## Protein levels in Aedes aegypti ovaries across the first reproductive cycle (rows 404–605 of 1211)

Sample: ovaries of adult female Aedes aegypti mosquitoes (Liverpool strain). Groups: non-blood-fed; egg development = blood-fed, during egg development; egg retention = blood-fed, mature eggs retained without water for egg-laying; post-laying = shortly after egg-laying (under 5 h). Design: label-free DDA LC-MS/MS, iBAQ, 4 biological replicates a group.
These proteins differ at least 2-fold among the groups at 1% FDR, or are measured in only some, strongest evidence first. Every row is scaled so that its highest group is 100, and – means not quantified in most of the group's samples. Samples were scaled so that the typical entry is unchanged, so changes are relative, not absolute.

- XP_021697746.1 (glycerol kinase) [non-blood-fed = 9, egg development = –, egg retention = 100, post-laying = 21]
- XP_001655231.2 (DNA damage-binding protein 1) [non-blood-fed = 100, egg development = 24, egg retention = 10, post-laying = 47]
- XP_021704283.1 (golgin subfamily A member 2) [non-blood-fed = 64, egg development = 18, egg retention = 4, post-laying = 100]
- XP_001649479.2 (COP9 signalosome complex subunit 5) [non-blood-fed = 100, egg development = 20, egg retention = 17, post-laying = 71]
- XP_001660268.1 (mitochondrial import receptor subunit TOM7 homolog) [non-blood-fed = 12, egg development = 100, egg retention = 49, post-laying = 13]
- XP_021693639.1 (moesin/ezrin/radixin homolog 1 isoform X6) [non-blood-fed = 26, egg development = 23, egg retention = 38, post-laying = 100]
- XP_021700879.1 (ATP-dependent RNA helicase vasa) [non-blood-fed = 100, egg development = 53, egg retention = 19, post-laying = 67]
- XP_001648452.3 (peroxiredoxin 1) [non-blood-fed = 22, egg development = 62, egg retention = 100, post-laying = 32]
- XP_001655916.2 (putative RNA-binding protein 15 isoform X2) [non-blood-fed = 75, egg development = 11, egg retention = –, post-laying = 100]
- XP_001656701.1 (tRNA-splicing ligase RtcB homolog) [non-blood-fed = 100, egg development = 16, egg retention = 10, post-laying = 73]
- XP_011493091.2 (ABC transporter F family member 4) [non-blood-fed = 100, egg development = 65, egg retention = 16, post-laying = 93]
- XP_021707593.1 (poly(U)-binding-splicing factor half pint isoform X2) [non-blood-fed = 87, egg development = 12, egg retention = –, post-laying = 100]
- XP_001656430.1 (cytosol aminopeptidase isoform X2) [non-blood-fed = 12, egg development = 30, egg retention = 100, post-laying = 11]
- XP_001654675.1 (glutathione S-transferase 1) [non-blood-fed = –, egg development = –, egg retention = 100, post-laying = 5]
- XP_001662205.1 (pyridoxine-5-phosphate oxidase) [non-blood-fed = 100, egg development = 30, egg retention = 65, post-laying = 6]
- XP_021704708.1 (glucose-6-phosphate 1-dehydrogenase isoform X1) [non-blood-fed = 100, egg development = 7, egg retention = 9, post-laying = 41]
- XP_021707393.1 (protein ovarian tumor locus isoform X2) [non-blood-fed = 14, egg development = 100, egg retention = 58, post-laying = 12]
- XP_001663844.1 (thymosin beta) [non-blood-fed = 13, egg development = 83, egg retention = 100, post-laying = 36]
- XP_001656656.2 (melanization protease 1) [non-blood-fed = –, egg development = 12, egg retention = 100, post-laying = 74]
- XP_001662014.1 (protein LSM14 homolog B isoform X2) [non-blood-fed = 55, egg development = 100, egg retention = 67, post-laying = 21]
- XP_001660392.2 (hsp70-binding protein 1 isoform X2) [non-blood-fed = 100, egg development = 22, egg retention = 13, post-laying = 57]
- XP_001663577.1 (oxygen-dependent coproporphyrinogen-III oxidase) [non-blood-fed = 100, egg development = 9, egg retention = 13, post-laying = 98]
- XP_021700749.1 (superkiller viralicidic activity 2-like 2) [non-blood-fed = 100, egg development = 8, egg retention = –, post-laying = 39]
- XP_021711350.1 (glutathione S-transferase isoform X3) [non-blood-fed = 29, egg development = 10, egg retention = 18, post-laying = 100]
- XP_001650131.1 (peroxisomal biogenesis factor 19) [non-blood-fed = 12, egg development = 100, egg retention = –, post-laying = 15]
- XP_001648383.1 (protein stunted) [non-blood-fed = 15, egg development = 77, egg retention = 100, post-laying = 17]
- XP_021712667.1 (actin-related protein 2/3 complex subunit 3-like) [non-blood-fed = 27, egg development = 10, egg retention = 35, post-laying = 100]
- XP_001653435.1 (ATP-dependent RNA helicase DBP2) [non-blood-fed = 20, egg development = 100, egg retention = 10, post-laying = 51]
- XP_001661080.1 (eukaryotic translation initiation factor eIF1) [non-blood-fed = 17, egg development = 100, egg retention = 83, post-laying = 19]
- XP_001650271.2 (39S ribosomal protein L4, mitochondrial) [non-blood-fed = 12, egg development = –, egg retention = 100, post-laying = 6]
- XP_021701226.1 (uncharacterized protein LOC5575681) [non-blood-fed = 37, egg development = 100, egg retention = 4, post-laying = 62]
- XP_001655005.1 (ATP synthase subunit O, mitochondrial) [non-blood-fed = 45, egg development = 4, egg retention = 14, post-laying = 100]
- XP_021693429.1 (glutamyl aminopeptidase isoform X1) [non-blood-fed = 35, egg development = 31, egg retention = 100, post-laying = 16]
- XP_021696816.1 (neuroglian isoform X1) [non-blood-fed = 6, egg development = –, egg retention = –, post-laying = 100]
- XP_021704074.1 (uncharacterized protein LOC5569762 isoform X2) [non-blood-fed = 9, egg development = –, egg retention = –, post-laying = 100]
- XP_011493455.1 (probable splicing factor, arginine/serine-rich 6) [non-blood-fed = 51, egg development = 100, egg retention = 10, post-laying = 46]
- XP_021709749.1 (far upstream element-binding protein 1) [non-blood-fed = 57, egg development = 100, egg retention = 11, post-laying = 40]
- XP_001655519.1 (acetyl-coenzyme A synthetase) [non-blood-fed = 44, egg development = 100, egg retention = –, post-laying = 10]
- XP_001661011.1 (protein lethal(2)essential for life) [non-blood-fed = 100, egg development = 7, egg retention = 14, post-laying = 26]
- XP_001662902.1 (dual specificity mitogen-activated protein kinase kinase 4) [non-blood-fed = 18, egg development = 85, egg retention = 100, post-laying = 17]
- XP_021697105.12-oxoglutaratedehydrogenas (2-oxoglutarate dehydrogenase, mitochondrial isoform X3) [non-blood-fed = 21, egg development = 4, egg retention = 14, post-laying = 100]
- XP_001649530.1 (actin-87E) [non-blood-fed = 23, egg development = 11, egg retention = 9, post-laying = 100]
- XP_021706016.1 (calpain-A isoform X2) [non-blood-fed = 8, egg development = –, egg retention = 100, post-laying = 9]
- XP_001649130.1 (protein canopy homolog 4) [non-blood-fed = 5, egg development = 100, egg retention = –, post-laying = –]
- XP_001654200.1 (probable actin-related protein 2/3 complex subunit 2) [non-blood-fed = 23, egg development = –, egg retention = 7, post-laying = 100]
- XP_001653165.1 (probable small nuclear ribonucleoprotein Sm D1) [non-blood-fed = 100, egg development = 79, egg retention = 7, post-laying = 58]
- XP_001654921.2 (rabankyrin-5) [non-blood-fed = 44, egg development = 8, egg retention = 100, post-laying = 61]
- XP_001656772.1 (sorting nexin lst-4) [non-blood-fed = 31, egg development = 8, egg retention = 6, post-laying = 100]
- XP_001661808.2 (inactive peptidyl-prolyl cis-trans isomerase shutdown) [non-blood-fed = 100, egg development = 4, egg retention = 8, post-laying = 24]
- XP_001658948.1 (mitochondrial import inner membrane translocase subunit Tim13) [non-blood-fed = 18, egg development = 100, egg retention = 66, post-laying = 15]
- XP_001661890.1 (phenoloxidase 2) [non-blood-fed = 6, egg development = 51, egg retention = 100, post-laying = 47]
- XP_021696759.1 (carbonic anhydrase 1) [non-blood-fed = –, egg development = 10, egg retention = –, post-laying = 100]
- XP_001658172.2 (tRNA-dihydrouridine(47) synthase) [non-blood-fed = 100, egg development = 10, egg retention = –, post-laying = 61]
- XP_021697901.1 (O-acetyl-ADP-ribose deacetylase 1 isoform X2) [non-blood-fed = 27, egg development = 22, egg retention = 100, post-laying = 8]
- XP_021699396.1 (phosphoribosyl pyrophosphate synthase-associated protein 2 isoform X2) [non-blood-fed = 100, egg development = 9, egg retention = 85, post-laying = 58]
- XP_001661342.2 (26S proteasome non-ATPase regulatory subunit 5) [non-blood-fed = 30, egg development = 6, egg retention = 100, post-laying = 16]
- XP_001654150.1 (NADH dehydrogenase [ubiquinone] 1 beta subcomplex subunit 10) [non-blood-fed = 12, egg development = 87, egg retention = 100, post-laying = 25]
- XP_021699170.1 (nuclear pore complex protein Nup153 isoform X3) [non-blood-fed = 56, egg development = 100, egg retention = 5, post-laying = 34]
- XP_021711870.1 (nuclear protein 1) [non-blood-fed = 45, egg development = 54, egg retention = 100, post-laying = 16]
- XP_001657881.1 (10 kDa heat shock protein, mitochondrial) [non-blood-fed = 19, egg development = 56, egg retention = 100, post-laying = 12]
- XP_001655180.1 (uncharacterized protein LOC5574528) [non-blood-fed = 53, egg development = 5, egg retention = 12, post-laying = 100]
- XP_021696322.1 (60S ribosomal protein L28) [non-blood-fed = 35, egg development = 100, egg retention = 28, post-laying = 26]
- XP_001652722.1 (serine-threonine kinase receptor-associated protein) [non-blood-fed = 100, egg development = 20, egg retention = 9, post-laying = 23]
- XP_001655923.3 (aldehyde dehydrogenase, dimeric NADP-preferring isoform X12) [non-blood-fed = 11, egg development = 4, egg retention = 26, post-laying = 100]
- XP_001652750.1 (UDP-glucose 4-epimerase) [non-blood-fed = 20, egg development = 54, egg retention = 19, post-laying = 100]
- XP_021697519.1 (multiple inositol polyphosphate phosphatase 1) [non-blood-fed = 9, egg development = –, egg retention = –, post-laying = 100]
- XP_001656102.1 (uncharacterized protein LOC5576364) [non-blood-fed = 6, egg development = 34, egg retention = –, post-laying = 100]
- XP_021713154.1 (uncharacterized protein LOC5568719) [non-blood-fed = 5, egg development = 12, egg retention = 100, post-laying = 10]
- XP_021695560.1 (V-type proton ATPase subunit d 1) [non-blood-fed = 7, egg development = 24, egg retention = 31, post-laying = 100]
- XP_021703996.1 (eukaryotic translation initiation factor 4E-binding protein Mextli isoform X2) [non-blood-fed = 9, egg development = –, egg retention = –, post-laying = 100]
- XP_001653701.1 (S-phase kinase-associated protein 1) [non-blood-fed = 22, egg development = 78, egg retention = 100, post-laying = 19]
- XP_001657673.2 (omega-amidase NIT2) [non-blood-fed = 100, egg development = 10, egg retention = 79, post-laying = 76]
- XP_001652151.1 (DNA-directed RNA polymerase II 16 kDa polypeptide) [non-blood-fed = 100, egg development = 35, egg retention = 9, post-laying = 61]
- XP_021704459.1 (pyridoxal-dependent decarboxylase domain-containing protein 1) [non-blood-fed = 7, egg development = 100, egg retention = –, post-laying = 27]
- XP_001658550.2 (putative vitellogenin receptor) [non-blood-fed = 30, egg development = 49, egg retention = 100, post-laying = 9]
- XP_001650445.1 (small ubiquitin-related modifier 3) [non-blood-fed = 27, egg development = 92, egg retention = 100, post-laying = 21]
- XP_001656828.1 (H/ACA ribonucleoprotein complex subunit 2-like protein) [non-blood-fed = 100, egg development = 22, egg retention = 10, post-laying = 43]
- XP_001660538.2 (uncharacterized protein LOC5572722) [non-blood-fed = 3, egg development = 87, egg retention = 100, post-laying = 12]
- XP_001656086.1 (saccharopine dehydrogenase-like oxidoreductase) [non-blood-fed = 12, egg development = 100, egg retention = 96, post-laying = 40]
- XP_001658905.1 (turripeptide Pal9.2) [non-blood-fed = –, egg development = 92, egg retention = 100, post-laying = 9]
- XP_001659940.1 (nuclear migration protein nudC) [non-blood-fed = 100, egg development = 15, egg retention = 14, post-laying = 38]
- XP_001655578.1 (myosin regulatory light chain 2) [non-blood-fed = 33, egg development = 10, egg retention = 12, post-laying = 100]
- XP_001663929.2 (NADH dehydrogenase [ubiquinone] iron-sulfur protein 4, mitochondrial) [non-blood-fed = 26, egg development = 100, egg retention = 6, post-laying = 35]
- XP_001657525.1 (tubulin-specific chaperone A isoform X2) [non-blood-fed = 52, egg development = 100, egg retention = 90, post-laying = 8]
- XP_021708374.1 (protein mahjong isoform X5) [non-blood-fed = 100, egg development = 18, egg retention = 8, post-laying = 32]
- XP_021705076.1 (tetratricopeptide repeat protein 39B) [non-blood-fed = 4, egg development = 20, egg retention = –, post-laying = 100]
- XP_021694111.1 (neurochondrin homolog) [non-blood-fed = 51, egg development = 13, egg retention = 36, post-laying = 100]
- XP_001648594.1 (60S ribosomal protein L29) [non-blood-fed = 48, egg development = 100, egg retention = 29, post-laying = 26]
- XP_001654878.1 (thioredoxin-2) [non-blood-fed = 18, egg development = 44, egg retention = 100, post-laying = 25]
- XP_001650919.1 (pre-mRNA-processing factor 19) [non-blood-fed = 100, egg development = 13, egg retention = 18, post-laying = 98]
- XP_001663197.2 (protein seele) [non-blood-fed = 8, egg development = 100, egg retention = 39, post-laying = 12]
- XP_021712563.1 (protein hu-li tai shao-like isoform X2) [non-blood-fed = 44, egg development = 16, egg retention = 12, post-laying = 100]
- XP_021713033.1 (DEAD-box helicase Dbp80) [non-blood-fed = 100, egg development = 16, egg retention = 12, post-laying = 48]
- XP_021697593.1 (importin subunit alpha-6) [non-blood-fed = 48, egg development = 12, egg retention = –, post-laying = 100]
- XP_021709293.1 (fasciclin-3 isoform X2) [non-blood-fed = –, egg development = 16, egg retention = 18, post-laying = 100]
- XP_021708965.1 (protein DDI1 homolog 2 isoform X1) [non-blood-fed = 100, egg development = 62, egg retention = 9, post-laying = 50]
- XP_001651045.1 (ras GTPase-activating protein-binding protein 1 isoform X1) [non-blood-fed = 23, egg development = 100, egg retention = 72, post-laying = 18]
- XP_001662231.1 (ubiquitin-like protein 7) [non-blood-fed = 10, egg development = 100, egg retention = –, post-laying = 13]
- XP_021699960.1 (39S ribosomal protein L52, mitochondrial) [non-blood-fed = 27, egg development = 100, egg retention = 90, post-laying = 13]
- XP_001660837.1 (mitochondrial import inner membrane translocase subunit Tim10) [non-blood-fed = 51, egg development = 49, egg retention = 100, post-laying = 12]
- XP_001656042.2 (tether containing UBX domain for GLUT4) [non-blood-fed = 10, egg development = 22, egg retention = 100, post-laying = 10]
- XP_001648704.1 (glycogen [starch] synthase) [non-blood-fed = –, egg development = –, egg retention = 100, post-laying = 11]
- XP_001651109.1 (uncharacterized protein LOC5566701 isoform X3) [non-blood-fed = 35, egg development = 15, egg retention = 40, post-laying = 100]
- XP_001652571.1 (gamma-aminobutyric acid receptor-associated protein) [non-blood-fed = 25, egg development = 19, egg retention = 100, post-laying = 36]
- XP_001648394.2 (cystathionine gamma-lyase) [non-blood-fed = 11, egg development = –, egg retention = 78, post-laying = 100]
- XP_021708052.1 (dynamin isoform X3) [non-blood-fed = 22, egg development = 28, egg retention = 16, post-laying = 100]
- XP_021697769.1 (dosage compensation regulator) [non-blood-fed = 90, egg development = 9, egg retention = 6, post-laying = 100]
- XP_001664044.1 (cleavage stimulation factor subunit 2 tau variant) [non-blood-fed = 100, egg development = 30, egg retention = 7, post-laying = 69]
- XP_021696527.1 (coiled-coil-helix-coiled-coil-helix domain-containing protein 7) [non-blood-fed = 16, egg development = –, egg retention = 100, post-laying = 11]
- XP_021709522.1 (protein FAM192A) [non-blood-fed = 34, egg development = 100, egg retention = 46, post-laying = 10]
- XP_001650896.22-(3-amino-3-carboxypropyl (2-(3-amino-3-carboxypropyl)histidine synthase subunit 2) [non-blood-fed = 17, egg development = 100, egg retention = 85, post-laying = 12]
- XP_021696626.1 (WD repeat-containing protein 26 homolog) [non-blood-fed = 34, egg development = 9, egg retention = –, post-laying = 100]
- XP_001653144.1 (heterogeneous nuclear ribonucleoprotein 27C) [non-blood-fed = 74, egg development = 100, egg retention = 21, post-laying = 73]
- XP_021697981.1 (la-related protein CG11505 isoform X1) [non-blood-fed = 61, egg development = 62, egg retention = 6, post-laying = 100]
- XP_001648004.2 (nuclear pore complex protein Nup107) [non-blood-fed = 100, egg development = 8, egg retention = 97, post-laying = 92]
- XP_021705353.1 (YLP motif-containing protein 1 isoform X2) [non-blood-fed = 45, egg development = 100, egg retention = 53, post-laying = 10]
- XP_001662369.1 (transcription factor BTF3 homolog 4) [non-blood-fed = 45, egg development = 100, egg retention = 69, post-laying = 18]
- XP_001657349.1 (probable fatty acid-binding protein) [non-blood-fed = 67, egg development = 100, egg retention = 85, post-laying = 19]
- XP_001663180.1 (glucose-6-phosphate isomerase) [non-blood-fed = 24, egg development = 25, egg retention = 100, post-laying = 27]
- XP_001663600.1 (catalase isoform X1) [non-blood-fed = 54, egg development = 46, egg retention = 8, post-laying = 100]
- XP_001663409.1 (protein aubergine isoform X2) [non-blood-fed = 100, egg development = 27, egg retention = 10, post-laying = 49]
- XP_021708452.1 (igLON family member 5 isoform X3) [non-blood-fed = 30, egg development = –, egg retention = 14, post-laying = 100]
- XP_011493026.1 (glyceraldehyde-3-phosphate dehydrogenase 1) [non-blood-fed = 29, egg development = 34, egg retention = 100, post-laying = 38]
- XP_021694960.1 (probable alpha-aspartyl dipeptidase) [non-blood-fed = 100, egg development = 11, egg retention = 88, post-laying = 35]
- XP_001660932.2 (regulator of nonsense transcripts 2) [non-blood-fed = 51, egg development = 64, egg retention = 100, post-laying = 10]
- XP_001661446.1 (NADH dehydrogenase [ubiquinone] 1 alpha subcomplex subunit 7) [non-blood-fed = 15, egg development = 100, egg retention = 49, post-laying = 19]
- XP_021698971.1 (serine/arginine repetitive matrix protein 1 isoform X2) [non-blood-fed = 100, egg development = 8, egg retention = –, post-laying = 36]
- XP_021694903.1 (calcium/calmodulin-dependent protein kinase type II alpha chain) [non-blood-fed = 54, egg development = 6, egg retention = 51, post-laying = 100]
- XP_001655800.2 (fumarylacetoacetase) [non-blood-fed = 55, egg development = 16, egg retention = 100, post-laying = 34]
- XP_001657203.2 (sorting nexin-32 isoform X2) [non-blood-fed = 94, egg development = 9, egg retention = 11, post-laying = 100]
- XP_001657955.1 (60S ribosomal protein L31) [non-blood-fed = 29, egg development = 100, egg retention = 42, post-laying = 23]
- XP_001661739.1 (uncharacterized protein LOC5574939) [non-blood-fed = 14, egg development = 7, egg retention = 100, post-laying = 6]
- XP_001648737.2 (uncharacterized protein LOC5564404 isoform X2) [non-blood-fed = –, egg development = –, egg retention = 15, post-laying = 100]
- XP_021708350.1 (protein DEK isoform X2) [non-blood-fed = 100, egg development = 67, egg retention = 13, post-laying = 46]
- XP_001660790.2 (cell division cycle protein 123 homolog) [non-blood-fed = 10, egg development = 100, egg retention = –, post-laying = –]
- XP_001661657.1 (small nuclear ribonucleoprotein Sm D3) [non-blood-fed = 100, egg development = 40, egg retention = 12, post-laying = 60]
- XP_021707437.1 (CAP-Gly domain-containing linker protein 1 isoform X3) [non-blood-fed = 100, egg development = 16, egg retention = –, post-laying = 78]
- XP_021698409.1 (tripeptidyl-peptidase 2) [non-blood-fed = 100, egg development = 47, egg retention = 10, post-laying = 93]
- XP_001656487.1 (protein arginine N-methyltransferase 1) [non-blood-fed = 100, egg development = 19, egg retention = 89, post-laying = 86]
- XP_001650782.1 (dynein light chain roadblock-type 2) [non-blood-fed = 11, egg development = 100, egg retention = 42, post-laying = 24]
- XP_011493575.2 (DNA ligase 1 isoform X2) [non-blood-fed = 7, egg development = –, egg retention = 100, post-laying = –]
- XP_021707815.1 (uncharacterized protein LOC110678777) [non-blood-fed = –, egg development = 11, egg retention = 100, post-laying = –]
- XP_001653843.1 (uncharacterized protein LOC5572075) [non-blood-fed = 100, egg development = 13, egg retention = 15, post-laying = 82]
- XP_021703756.1 (neutral alpha-glucosidase AB) [non-blood-fed = 11, egg development = 66, egg retention = 100, post-laying = 18]
- XP_021701557.1 (alpha-protein kinase 1 isoform X7) [non-blood-fed = 100, egg development = 52, egg retention = 15, post-laying = 6]
- XP_001653657.3 (peroxiredoxin-6) [non-blood-fed = 35, egg development = 18, egg retention = 100, post-laying = 16]
- XP_001651727.2 (28S ribosomal protein S23, mitochondrial) [non-blood-fed = 7, egg development = –, egg retention = 100, post-laying = –]
- XP_021698823.1 (eukaryotic translation initiation factor 5B isoform X1) [non-blood-fed = 100, egg development = 18, egg retention = 15, post-laying = 74]
- XP_021694530.1 (serine protease snake-like isoform X1) [non-blood-fed = 6, egg development = 51, egg retention = 100, post-laying = 6]
- XP_001649776.1 (tRNA (uracil-5-)-methyltransferase homolog A) [non-blood-fed = 100, egg development = 14, egg retention = –, post-laying = 47]
- XP_001650394.1 (rutC family protein UK114) [non-blood-fed = 35, egg development = 100, egg retention = 96, post-laying = 21]
- XP_001653466.1 (ATP synthase subunit gamma, mitochondrial) [non-blood-fed = 58, egg development = 10, egg retention = 23, post-laying = 100]
- XP_021700574.1 (HEAT repeat-containing protein 3) [non-blood-fed = 100, egg development = 23, egg retention = 13, post-laying = 23]
- XP_001656892.1 (guanine nucleotide-binding protein-like 1) [non-blood-fed = 100, egg development = 5, egg retention = 37, post-laying = 92]
- XP_021706118.1 (chromobox protein homolog 1) [non-blood-fed = 62, egg development = 100, egg retention = 13, post-laying = 69]
- XP_001654592.2 (ATP-dependent RNA helicase dbp2) [non-blood-fed = 10, egg development = 100, egg retention = –, post-laying = 97]
- XP_001660604.1 (signal recognition particle subunit SRP68) [non-blood-fed = 95, egg development = 89, egg retention = 13, post-laying = 100]
- XP_021713334.1 (nuclear pore complex protein Nup205) [non-blood-fed = 77, egg development = 14, egg retention = 23, post-laying = 100]
- XP_021713349.1 (exportin-7 isoform X2) [non-blood-fed = 100, egg development = 13, egg retention = 31, post-laying = 99]
- XP_021698826.1 (cold shock domain-containing protein CG9705) [non-blood-fed = 10, egg development = 32, egg retention = 100, post-laying = 10]
- XP_001654349.2 (xylulose kinase) [non-blood-fed = 10, egg development = 100, egg retention = 21, post-laying = 50]
- XP_021698648.1 (small integral membrane protein 12-A) [non-blood-fed = 100, egg development = –, egg retention = –, post-laying = 10]
- XP_021693060.1 (uncharacterized protein LOC5563615 isoform X2) [non-blood-fed = –, egg development = 25, egg retention = 100, post-laying = 9]
- XP_021710180.1 (succinate dehydrogenase [ubiquinone] flavoprotein subunit, mitochondrial) [non-blood-fed = 50, egg development = 12, egg retention = 19, post-laying = 100]
- XP_001650130.2 (protein transport protein Sec24C) [non-blood-fed = 68, egg development = 100, egg retention = 17, post-laying = 96]
- XP_001648458.1 (aldose reductase) [non-blood-fed = 73, egg development = 20, egg retention = 100, post-laying = 28]
- XP_021700187.1 (pleckstrin homology domain-containing family F member 1 homolog) [non-blood-fed = 100, egg development = 19, egg retention = –, post-laying = 97]
- XP_001648288.1 (DNA polymerase V) [non-blood-fed = 86, egg development = 84, egg retention = 10, post-laying = 100]
- XP_001663404.1 (coatomer subunit delta) [non-blood-fed = 33, egg development = 35, egg retention = 13, post-laying = 100]
- XP_021697917.1 (glycine cleavage system H protein, mitochondrial) [non-blood-fed = –, egg development = 100, egg retention = 84, post-laying = 16]
- XP_021705712.1 (hsp90 co-chaperone Cdc37) [non-blood-fed = 56, egg development = 32, egg retention = 100, post-laying = 6]
- XP_001659087.2 (uncharacterized protein LOC5570366) [non-blood-fed = 5, egg development = 44, egg retention = 100, post-laying = 39]
- XP_001654136.1 (prefoldin subunit 1) [non-blood-fed = 100, egg development = 69, egg retention = 18, post-laying = 23]
- XP_011493391.1 (translation machinery-associated protein 7 homolog) [non-blood-fed = 29, egg development = 100, egg retention = 66, post-laying = 19]
- XP_021696660.1 (uncharacterized peptidase C1-like protein F26E4.3) [non-blood-fed = 25, egg development = 9, egg retention = 9, post-laying = 100]
- XP_021711510.1 (flap endonuclease 1) [non-blood-fed = 63, egg development = 13, egg retention = 100, post-laying = 54]
- XP_001649810.2 (tenascin isoform X3) [non-blood-fed = –, egg development = 12, egg retention = 26, post-laying = 100]
- XP_001651182.2 (RNA-binding protein NOB1) [non-blood-fed = 100, egg development = –, egg retention = –, post-laying = 13]
- XP_001657212.1 (uncharacterized protein LOC5578926) [non-blood-fed = 34, egg development = 10, egg retention = 25, post-laying = 100]
- XP_021698549.1 (NSFL1 cofactor p47) [non-blood-fed = 46, egg development = 100, egg retention = 74, post-laying = 22]
- XP_021712928.1 (histone H1A, sperm-like) [non-blood-fed = 100, egg development = 84, egg retention = 12, post-laying = 84]
- XP_001654009.1 (persulfide dioxygenase ETHE1, mitochondrial isoform X2) [non-blood-fed = 100, egg development = 19, egg retention = 38, post-laying = 61]
- XP_021694820.1 (programmed cell death protein 4) [non-blood-fed = 100, egg development = 20, egg retention = 51, post-laying = 75]
- XP_021696852.1 (ABC transporter F family member 4 isoform X1) [non-blood-fed = 89, egg development = 36, egg retention = 14, post-laying = 100]
- XP_001652077.1 (serine protease easter) [non-blood-fed = –, egg development = 20, egg retention = 100, post-laying = 16]
- XP_001647991.1 (hydroxylysine kinase) [non-blood-fed = 16, egg development = –, egg retention = 28, post-laying = 100]
- XP_001661109.1 (troponin I isoform X2) [non-blood-fed = 49, egg development = 27, egg retention = 28, post-laying = 100]
- XP_021697628.1 (SEC14-like protein 2) [non-blood-fed = –, egg development = –, egg retention = 12, post-laying = 100]
- XP_001651232.2 (serine protease inhibitor 27A) [non-blood-fed = 7, egg development = 82, egg retention = 100, post-laying = 33]
- XP_001659588.2 (probable cation-transporting ATPase 13A3) [non-blood-fed = 16, egg development = 32, egg retention = 100, post-laying = 9]
- XP_001658440.2 (actin-related protein 2/3 complex subunit 1A) [non-blood-fed = 25, egg development = 9, egg retention = 16, post-laying = 100]
- XP_021703285.1 (uncharacterized protein LOC5576894) [non-blood-fed = 15, egg development = 100, egg retention = 43, post-laying = 90]
- XP_021710070.1 (ubiquitin conjugation factor E4 B) [non-blood-fed = 15, egg development = 100, egg retention = –, post-laying = 54]
- XP_021701997.1 (collagen alpha-1(IV) chain) [non-blood-fed = 25, egg development = 11, egg retention = 11, post-laying = 100]
- XP_021697929.1 (inositol 1,4,5-trisphosphate receptor isoform X4) [non-blood-fed = 37, egg development = 100, egg retention = –, post-laying = 19]
- XP_001649762.2 (ATP-dependent (S)-NAD(P)H-hydrate dehydratase) [non-blood-fed = 48, egg development = 13, egg retention = 100, post-laying = 22]
- XP_021696237.1 (UDP-glucuronosyltransferase isoform X1) [non-blood-fed = –, egg development = –, egg retention = 13, post-laying = 100]
- XP_001656123.2 (probable prefoldin subunit 2) [non-blood-fed = 44, egg development = 100, egg retention = 83, post-laying = 16]
- XP_001652852.1 (cAMP-regulated phosphoprotein 19 isoform X1) [non-blood-fed = 27, egg development = 92, egg retention = 100, post-laying = 13]
- XP_001661254.1 (trifunctional enzyme subunit beta, mitochondrial) [non-blood-fed = 10, egg development = 9, egg retention = 46, post-laying = 100]
- XP_001660145.2 (GTP-binding protein 1) [non-blood-fed = 21, egg development = 59, egg retention = 100, post-laying = 7]
- XP_021713091.1 (serine/threonine-protein phosphatase 2A 56 kDa regulatory subunit epsilon isoform) [non-blood-fed = 80, egg development = 14, egg retention = 43, post-laying = 100]